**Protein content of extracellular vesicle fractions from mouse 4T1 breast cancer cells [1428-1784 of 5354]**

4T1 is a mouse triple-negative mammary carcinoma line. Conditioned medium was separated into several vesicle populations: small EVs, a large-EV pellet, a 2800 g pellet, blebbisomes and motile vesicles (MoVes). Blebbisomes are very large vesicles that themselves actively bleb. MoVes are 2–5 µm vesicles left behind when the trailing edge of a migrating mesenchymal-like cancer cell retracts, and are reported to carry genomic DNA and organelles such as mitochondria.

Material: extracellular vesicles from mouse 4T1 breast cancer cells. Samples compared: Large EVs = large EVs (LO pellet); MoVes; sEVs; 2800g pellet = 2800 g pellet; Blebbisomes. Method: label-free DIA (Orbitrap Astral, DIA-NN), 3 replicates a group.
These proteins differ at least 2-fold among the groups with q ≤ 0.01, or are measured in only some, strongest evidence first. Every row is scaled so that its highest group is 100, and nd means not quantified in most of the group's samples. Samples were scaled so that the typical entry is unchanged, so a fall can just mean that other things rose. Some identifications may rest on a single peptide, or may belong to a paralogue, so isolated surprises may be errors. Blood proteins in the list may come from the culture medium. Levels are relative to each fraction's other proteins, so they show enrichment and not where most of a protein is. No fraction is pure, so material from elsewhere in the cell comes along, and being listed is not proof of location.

gene	accession	Large EVs	MoVes	sEVs	2800g pellet	Blebbisomes
Pacc1	Q9D771	26	100	13	48	18
Pdpr	Q7TSQ8	5	23	3	11	100
Nck2	O55033	29	18	100	11	26
Aimp2	Q8R010	100	6	42	64	57
Tamm41	Q3TUH1	7	21	nd	12	100
Arpc5l	Q9D898	54	21	15	62	100
Elavl1	P70372	100	8	42	73	59
Col16a1	Q8BLX7	40	100	28	56	8
Actr1b	Q8R5C5	46	8	53	100	44
Erlec1	Q8VEH8	33	63	4	100	47
Dock9	Q8BIK4	29	21	100	15	30
Qars1	Q8BML9	100	11	74	63	59
Chchd4	Q8VEA4	12	100	nd	20	54
Top2a	Q01320	40	7	100	27	42
Tigit	P86176	6	10	100	nd	12
Eef1b	O70251	85	14	35	100	54
Nudt21	Q9CQF3	100	12	55	71	34
Itga7	Q61738	8	41	100	13	13
Nono	Q99K48	95	4	100	37	58
Kif5b	Q61768	100	16	57	70	69
Surf1	P09925	10	100	nd	61	83
Znf207	Q9JMD0	100	9	57	83	22
Supt5h	O55201	77	6	100	45	43
Eng	Q63961	16	100	36	26	19
Nme6	O88425	10	15	7	20	100
Sepsecs	Q6P6M7	7	100	2	8	5
Aplp2	Q06335	35	100	14	86	56
Eef1a1	P10126	100	17	50	45	84
Ppp2r1a	Q76MZ3	100	15	48	94	57
Mitd1	Q8VDV8	16	12	100	13	13
Aldh4a1	Q8CHT0	4	35	3	10	100
Edil3	O35474	5	5	100	3	82
Csf1r	P09581	7	100	29	5	nd
Itgb5	O70309	35	35	100	70	13
Timm8b	P62077	12	16	3	14	100
Krt19	P19001	79	100	16	72	84
Vwa5a	Q99KC8	100	28	37	88	16
Supv3l1	Q80YD1	4	100	13	7	51
Plscr2	Q9DCW2	13	100	59	16	14
Acot13	Q9CQR4	23	96	9	77	100
Coro1a	O89053	6	nd	100	4	nd
Rab2a	P53994	97	18	54	100	67
Ddx17	Q501J6	100	7	86	73	40
App	P12023	23	100	12	70	35
Sqle	P52019	25	38	7	39	100
Rab13	Q9DD03	30	9	100	14	21
Mtnd4	P03911	13	100	nd	54	51
Maip1	Q8BHE8	10	81	nd	31	100
Cxcl5	P50228	28	40	11	100	22
Rab34	Q64008	33	15	100	22	17
Ilf2	Q9CXY6	100	11	71	91	40
Tbrg4	Q91YM4	5	100	3	9	81
Cpne2	P59108	66	31	87	100	12
Psmc5	P62196	55	6	100	32	48
Mark2	Q05512	49	34	100	11	45
mt-Nd3	P03899	10	100	nd	65	60
Tpst2	O88856	10	100	12	32	48
Xpo7	Q9EPK7	90	15	100	69	47
Ndufs8	Q8K3J1	17	99	nd	59	100
Cox7a2l	Q61387	5	28	nd	18	100
Tspan3	Q9QY33	12	84	100	23	36
Txnip	Q8BG60	48	77	100	10	67
Agpat4	Q8K4X7	32	59	11	100	56
Plek	Q9JHK5	8	nd	100	2	nd
Mrpl48	Q8JZS9	5	100	nd	12	92
Tm9sf1	Q9DBU0	17	100	16	60	34
Lbr	Q3U9G9	55	17	14	100	68
Chrnb1	P09690	6	100	3	nd	27
Card9	A2AIV8	7	100	52	25	10
Capn1	O35350	73	15	24	100	31
Ndc1	Q8VCB1	26	52	8	59	100
Oma1	Q9D8H7	4	100	nd	23	78
Prps2	Q9CS42	100	8	56	82	58
Sar1a	P36536	100	6	29	35	90
Lgmn	O89017	8	53	13	13	100
Ddx3x	Q62167	89	12	76	23	100
Npc1	O35604	14	100	19	31	47
Iap	P03975	57	47	12	25	100
Septin8	Q8CHH9	69	9	30	100	22
Nectin2	P32507	13	100	39	18	33
Aldh3a1	P47739	100	20	46	73	13
Slc3a2	P10852	34	100	18	36	28
Stk10	O55098	31	73	100	10	45
Tapbpl	Q8VD31	30	85	11	100	46
Fv4	P11370	50	100	88	16	14
Rab22a	P35285	38	7	100	22	26
Cand1	Q6ZQ38	87	18	32	100	46
Atpaf1	Q811I0	7	100	nd	12	69
Galm	Q8K157	3	nd	100	nd	nd
Unc5b	Q8K1S3	11	37	100	14	33
B3glct	Q8BHT6	6	100	4	14	29
Gid8	Q9D7M1	41	6	100	89	25
Chchd6	Q91VN4	13	31	nd	100	58
Fth1	P09528	15	100	50	19	14
Cpsf6	Q6NVF9	100	11	88	85	19
Tm4sf1	Q64302	26	60	100	13	24
Csnk1g3	Q8C4X2	22	30	100	12	23
Myh14	Q6URW6	100	10	19	86	26
Bdkrb2	P32299	17	22	100	22	8
Adsl	P54822	92	16	32	100	33
Rap2b	P61226	39	17	100	20	44
Ube2j1	Q9JJZ4	48	7	4	100	41
Gca	Q8VC88	73	7	100	86	26
Slc4a8	Q8JZR6	10	100	15	11	8
Usp9x	P70398	100	10	82	47	71
Trim47	Q8C0E3	24	14	100	9	24
Iba57	Q8CAK1	7	100	nd	19	36
Cd38	P56528	83	48	100	88	12
Uap1l1	Q3TW96	100	14	82	60	39
Ifngr1	P15261	11	100	13	15	11
Rab14	Q91V41	98	18	62	100	63
Parp4	E9PYK3	12	7	100	18	5
Nup35	Q8R4R6	10	nd	13	100	6
Arcn1	Q5XJY5	73	8	33	100	49
Hdhd5	Q91WM2	14	100	7	42	73
Babam1	Q3UI43	100	8	28	95	40
Mpzl1	Q3TEW6	17	32	100	11	21
Mov10	P23249	100	20	91	90	24
Col18a1	P39061	43	100	72	59	15
Plec	Q9QXS1	100	26	21	91	91
Fam20b	Q8VCS3	13	100	17	47	23
Ephb3	P54754	16	31	100	12	13
Ifnar2	O35664	10	100	12	40	12
Creg1	O88668	7	100	7	14	20
Psmc4	P54775	70	7	100	42	58
Lrrc8a	Q80WG5	51	40	16	79	100
Fam234b	Q8BYI8	25	100	16	61	23
Pygb	Q8CI94	100	13	89	65	67
Baiap2	Q8BKX1	43	47	100	28	17
Hdgf	P51859	100	10	35	80	27
Aoc2	Q812C9	16	nd	100	53	6
Hnrnpa3	Q8BG05	100	10	87	47	78
Gmps	Q3THK7	72	7	100	48	43
Serinc5	Q8BHJ6	3	5	100	3	2
Syngr1	O55100	44	35	16	100	41
Erfe	Q6PGN1	6	100	15	16	18
Tmem54	Q9D7S1	46	8	56	100	14
Fkbp1a	P26883	21	100	49	16	33
Naca	P70670	58	13	40	100	38
Cmtm7	Q9ESD6	36	100	13	54	49
Wdhd1	P59328	8	100	13	12	14
Mrps25	Q9D125	4	100	nd	21	53
Kiaa0319l	Q8K135	27	100	52	73	17
C1galt1	Q9JJ06	13	100	27	69	21
Nampt	Q99KQ4	100	11	35	82	34
Myo18a	Q9JMH9	100	9	27	74	25
Timm29	Q8BGX2	18	42	nd	94	100
Peli1	Q8C669	14	nd	100	4	12
S100a4	P07091	84	13	84	100	39
Nfs1	Q9Z1J3	12	37	nd	30	100
Psme2	P97372	98	14	27	100	47
Ca12	Q8CI85	15	100	45	20	10
Cltc	Q68FD5	87	22	100	93	81
Exog	Q8C163	11	100	nd	75	49
Cpne3	Q8BT60	92	16	66	100	15
Lemd3	Q9WU40	12	100	4	17	35
Myl6	Q60605	82	18	17	72	100
Reep3	Q99KK1	31	35	9	54	100
Slc39a7	Q31125	27	nd	3	100	100
Mipep	A6H611	11	87	17	17	100
Sh3bp4	Q921I6	41	29	100	10	37
Tnfsf9	P41274	9	100	17	8	19
Prpf40a	Q9R1C7	50	nd	100	57	15
Cdc23	Q8BGZ4	34	5	100	29	26
Slc25a16	Q8C0K5	8	100	nd	39	91
Slc25a30	Q9CR58	4	86	nd	17	100
Hnrnpm	Q9D0E1	100	13	83	42	98
Tmem131	O70472	12	100	7	23	42
Serhl	Q9EPB5	16	100	9	71	33
Gpat3	Q8C0N2	45	32	6	100	56
Sgta	Q8BJU0	86	17	26	100	59
Api5	O35841	100	7	33	90	51
Gpc4	P51655	8	nd	100	8	19
Slc25a32	Q8BMG8	8	100	nd	45	80
Spp1	P10923	30	21	7	100	7
Tfb2m	Q3TL26	4	94	9	12	100
Copz1	P61924	56	9	18	100	30
Lamp2	P17047	10	100	12	32	13
Dip2a	Q8BWT5	26	38	100	13	15
Dhx30	Q99PU8	23	70	19	33	100
Tollip	Q9QZ06	24	47	100	13	27
Loxl4	Q924C6	21	59	100	18	17
Snx2	Q9CWK8	100	15	41	83	41
Chchd2	Q9D1L0	8	100	nd	19	98
Cul4b	A2A432	93	13	45	100	53
Cgn	P59242	95	46	14	74	100
Ilk	O55222	36	13	100	7	31
Plk1	Q07832	30	22	86	8	100
Sars2	Q9JJL8	10	88	nd	27	100
Mgme1	Q9CXC3	5	100	nd	11	80
Fut11	Q8BHC9	7	100	8	11	11
Scarb2	O35114	25	100	16	50	68
Nrbp1	Q99J45	100	8	90	61	40
Farp2	Q91VS8	17	100	54	12	31
Sdf2l1	Q9ESP1	10	100	10	26	25
Smad1	P70340	20	15	100	6	18
Ndst2	P52850	6	100	18	14	16
Sema4b	Q62179	14	100	21	35	17
St3gal4	Q91Y74	17	100	35	50	22
Actr10	Q9QZB7	91	9	46	100	67
Ppp2r2a	Q6P1F6	100	15	79	83	42
Slc25a25	A2ASZ8	8	53	nd	41	100
Cars1	Q9ER72	95	21	22	100	51
Ror1	Q9Z139	11	28	100	16	18
Spint1	Q9R097	29	100	24	76	17
Scarb1	Q61009	16	100	52	20	16
Ptpn9	O35239	83	17	20	100	66
Laptm4a	Q60961	9	100	70	14	55
Ap1m2	Q9WVP1	88	28	13	100	46
Traf2	P39429	22	100	58	9	31
Bnip1	Q6QD59	45	100	8	94	25
Derl1	Q99J56	48	81	13	76	100
Dnaja2	Q9QYJ0	50	14	100	53	28
Vma21	Q78T54	34	63	9	100	54
Nrp1	P97333	19	34	100	30	16
Plgrkt	Q9D3P8	20	21	nd	100	85
Tpd52	Q62393	78	35	16	100	50
Got1	P05201	39	100	13	34	20
Odr4	Q4PJX1	39	46	8	100	78
Angptl2	Q9R045	17	29	100	22	13
Atp11b	Q6DFW5	51	54	15	100	44
Gipc2	Q9Z2H7	33	48	100	9	16
Lgals8	Q9JL15	26	100	25	10	26
Sec23a	Q01405	92	16	39	100	31
Pak4	Q8BTW9	45	31	100	11	40
Smc2	Q8CG48	100	13	89	56	59
Grn	P28798	17	100	10	42	17
Aldoc	P05063	88	16	27	100	18
Gpam	Q61586	16	21	3	47	100
Ftl1	P29391	17	100	56	24	13
Pptc7	Q6NVE9	7	24	nd	19	100
Pip5k1a	P70182	26	100	89	11	71
Rab3d	P35276	78	12	59	100	41
Krtcap2	Q5RL79	14	61	nd	100	45
Anxa8	O35640	72	28	20	100	27
Ranbp9	P69566	41	8	100	45	35
Anxa5	P48036	98	45	51	100	20
Chd4	Q6PDQ2	59	9	100	52	37
Mfsd6	Q8CBH5	23	100	9	61	16
Hnrnpab	Q99020	100	12	46	95	49
Psmc6	P62334	58	8	100	27	42
Sparc	P07214	20	100	11	29	25
Prmt5	Q8CIG8	100	15	50	91	51
Gmds	Q8K0C9	100	15	76	66	27
B3GNT2	Q9Z222	14	100	22	40	24
Ptpra	P18052	32	17	100	25	15
Prdx5	P99029	56	100	19	61	70
Atp6v0a2	P15920	32	100	18	59	55
Mcub	Q810S1	12	86	nd	81	100
Foxred1	Q3TQB2	8	50	4	31	100
Irgm1	Q60766	100	12	66	93	56
Slc25a51	Q5HZI9	9	53	nd	31	100
Ctdsp2	Q8BX07	9	nd	14	100	26
Ndufaf6	A2AIL4	7	74	nd	37	100
Dpysl2	O08553	84	18	83	100	32
Sgms2	Q9D4B1	14	100	89	27	47
Septin2	P42208	85	18	41	100	51
Ly6e	Q64253	11	28	100	13	9
Parn	Q8VDG3	100	9	54	61	17
Tap2	P36371	52	nd	8	100	56
Rhog	P84096	35	15	100	17	28
Set	Q9EQU5	100	12	19	85	45
Grk6	O70293	34	62	100	10	45
Cdk10	Q3UMM4	nd	nd	6	nd	100
Pfkm	P47857	100	8	55	41	32
Cav2	Q9WVC3	18	100	13	45	32
Prelid1	Q8R107	15	43	3	29	100
Surf4	Q64310	36	100	10	74	87
Usp6nl	Q80XC3	27	43	100	10	32
Rrm1	P07742	40	13	100	20	49
Pdp1	Q3UV70	5	16	8	14	100
Pomgnt1	Q91X88	12	100	11	41	21
Ppp4c	P97470	90	12	100	86	55
Pura	P42669	65	19	28	100	37
Slc1a5	P51912	21	100	66	20	23
Rab1b	Q9D1G1	100	15	77	91	43
Slco2a1	Q9EPT5	20	100	30	23	33
Rock2	P70336	100	15	33	94	50
Mcmbp	Q8R3C0	77	13	79	27	100
Adk	P55264	54	13	100	22	13
Ptgs1	P22437	23	49	16	100	32
Parl	Q5XJY4	nd	57	nd	3	100
Mink1	Q9JM52	15	20	100	9	18
Wars2	Q9CYK1	12	70	nd	23	100
Rras2	P62071	50	19	100	16	27
Mcm3	P25206	62	12	100	27	83
Eea1	Q8BL66	99	14	21	100	22
Sdc4	O35988	13	17	100	18	15
Isyna1	Q9JHU9	100	100	18	84	40
Acox3	Q9EPL9	21	100	2	68	21
Atpsckmt	Q9D1Z3	6	100	nd	20	81
Rpl19	P84099	61	nd	100	96	15
Dnaja1	P63037	32	14	100	21	27
Cldn12	Q9ET43	14	15	100	9	10
Vapb	Q9QY76	40	44	7	100	39
Steap4	Q923B6	89	nd	100	34	8
Nmi	O35309	82	13	45	100	18
Jag1	Q9QXX0	5	22	100	13	33
Slc25a37	Q920G8	nd	44	nd	8	100
Tnfaip2	Q61333	25	26	100	11	18
Bpnt2	Q80V26	19	100	29	98	25
Elmod2	Q8BGF6	31	25	7	73	100
Ssb	P32067	100	12	85	98	31
Hnrnpa2b1	O88569	96	16	60	64	100
Flot2	Q60634	60	19	37	100	32
Sdr39u1	Q5M8N4	12	32	nd	17	100
Acp6	Q8BP40	47	66	15	58	100
Abcf1	Q6P542	100	17	67	44	51
Aldh8a1	Q8BH00	24	nd	100	6	13
Gsdmd	Q9D8T2	100	9	22	58	9
Acsl4	Q9QUJ7	51	29	100	22	50
Ndufv3	Q8BK30	3	100	nd	3	53
Dhrs1	Q99L04	46	42	12	54	100
Neo1	P97798	15	100	88	24	26
Gorasp2	Q99JX3	92	17	59	100	31
Eps8	Q08509	30	18	100	17	16
Sh3pxd2a	O89032	6	100	6	14	18
Rab18	P35293	100	16	53	82	41
Vps4a	Q8VEJ9	25	19	100	12	29
Cops5	O35864	64	13	38	100	36
Lpar6	Q8BMC0	10	45	100	5	nd
Tomm20	Q9DCC8	17	nd	nd	100	9
Ubl3	Q9Z2M6	31	47	100	24	13
Sdc1	P18828	12	28	100	13	56
Arpc2	Q9CVB6	51	42	22	56	100
Dynlrb1	P62627	80	10	22	100	51
Ly75	Q60767	53	59	28	100	22
Frmd6	Q8C0V9	39	55	100	10	73
Nme4	Q9WV84	7	100	nd	13	38
Septin7	O55131	92	21	32	100	41
Sod1	P08228	15	100	12	21	13
Ext2	P70428	14	100	37	30	26
Lonp2	Q9DBN5	26	96	6	19	100
Cds2	Q99L43	32	40	5	100	37
Nhsl3	A2A7S8	15	18	100	10	24
Postn	Q62009	47	20	100	40	16
Tomm6	Q9CQN3	13	59	nd	81	100
Ubtd2	Q6PGH0	12	13	100	13	5
Top2b	Q64511	88	15	94	100	24
H3c2	P84228	28	11	100	22	66
Uqcc1	Q9CWU6	5	100	3	30	84
Yipf4	Q8C407	28	6	35	100	nd
Yipf2	Q99LP8	35	9	21	100	13
Gpat4	Q8K2C8	35	44	10	100	58
Podxl	Q9R0M4	86	51	18	100	28
S100a11	P50543	100	15	25	98	13
Pdss2	Q33DR3	4	58	nd	18	100
Scrib	Q80U72	48	32	89	18	100
Yars1	Q91WQ3	75	20	37	100	38
Stk25	Q9Z2W1	43	25	100	10	30
Fuca1	Q99LJ1	21	100	16	45	36
Tax1bp1	Q3UKC1	33	100	46	13	97
Xrcc6	P23475	23	7	100	31	23
Tmed1	Q3V009	26	81	14	100	39
Itgav	P43406	40	100	79	63	22
Nipal2	Q91WC7	54	49	7	100	39
Mgat4b	Q812F8	19	100	29	55	12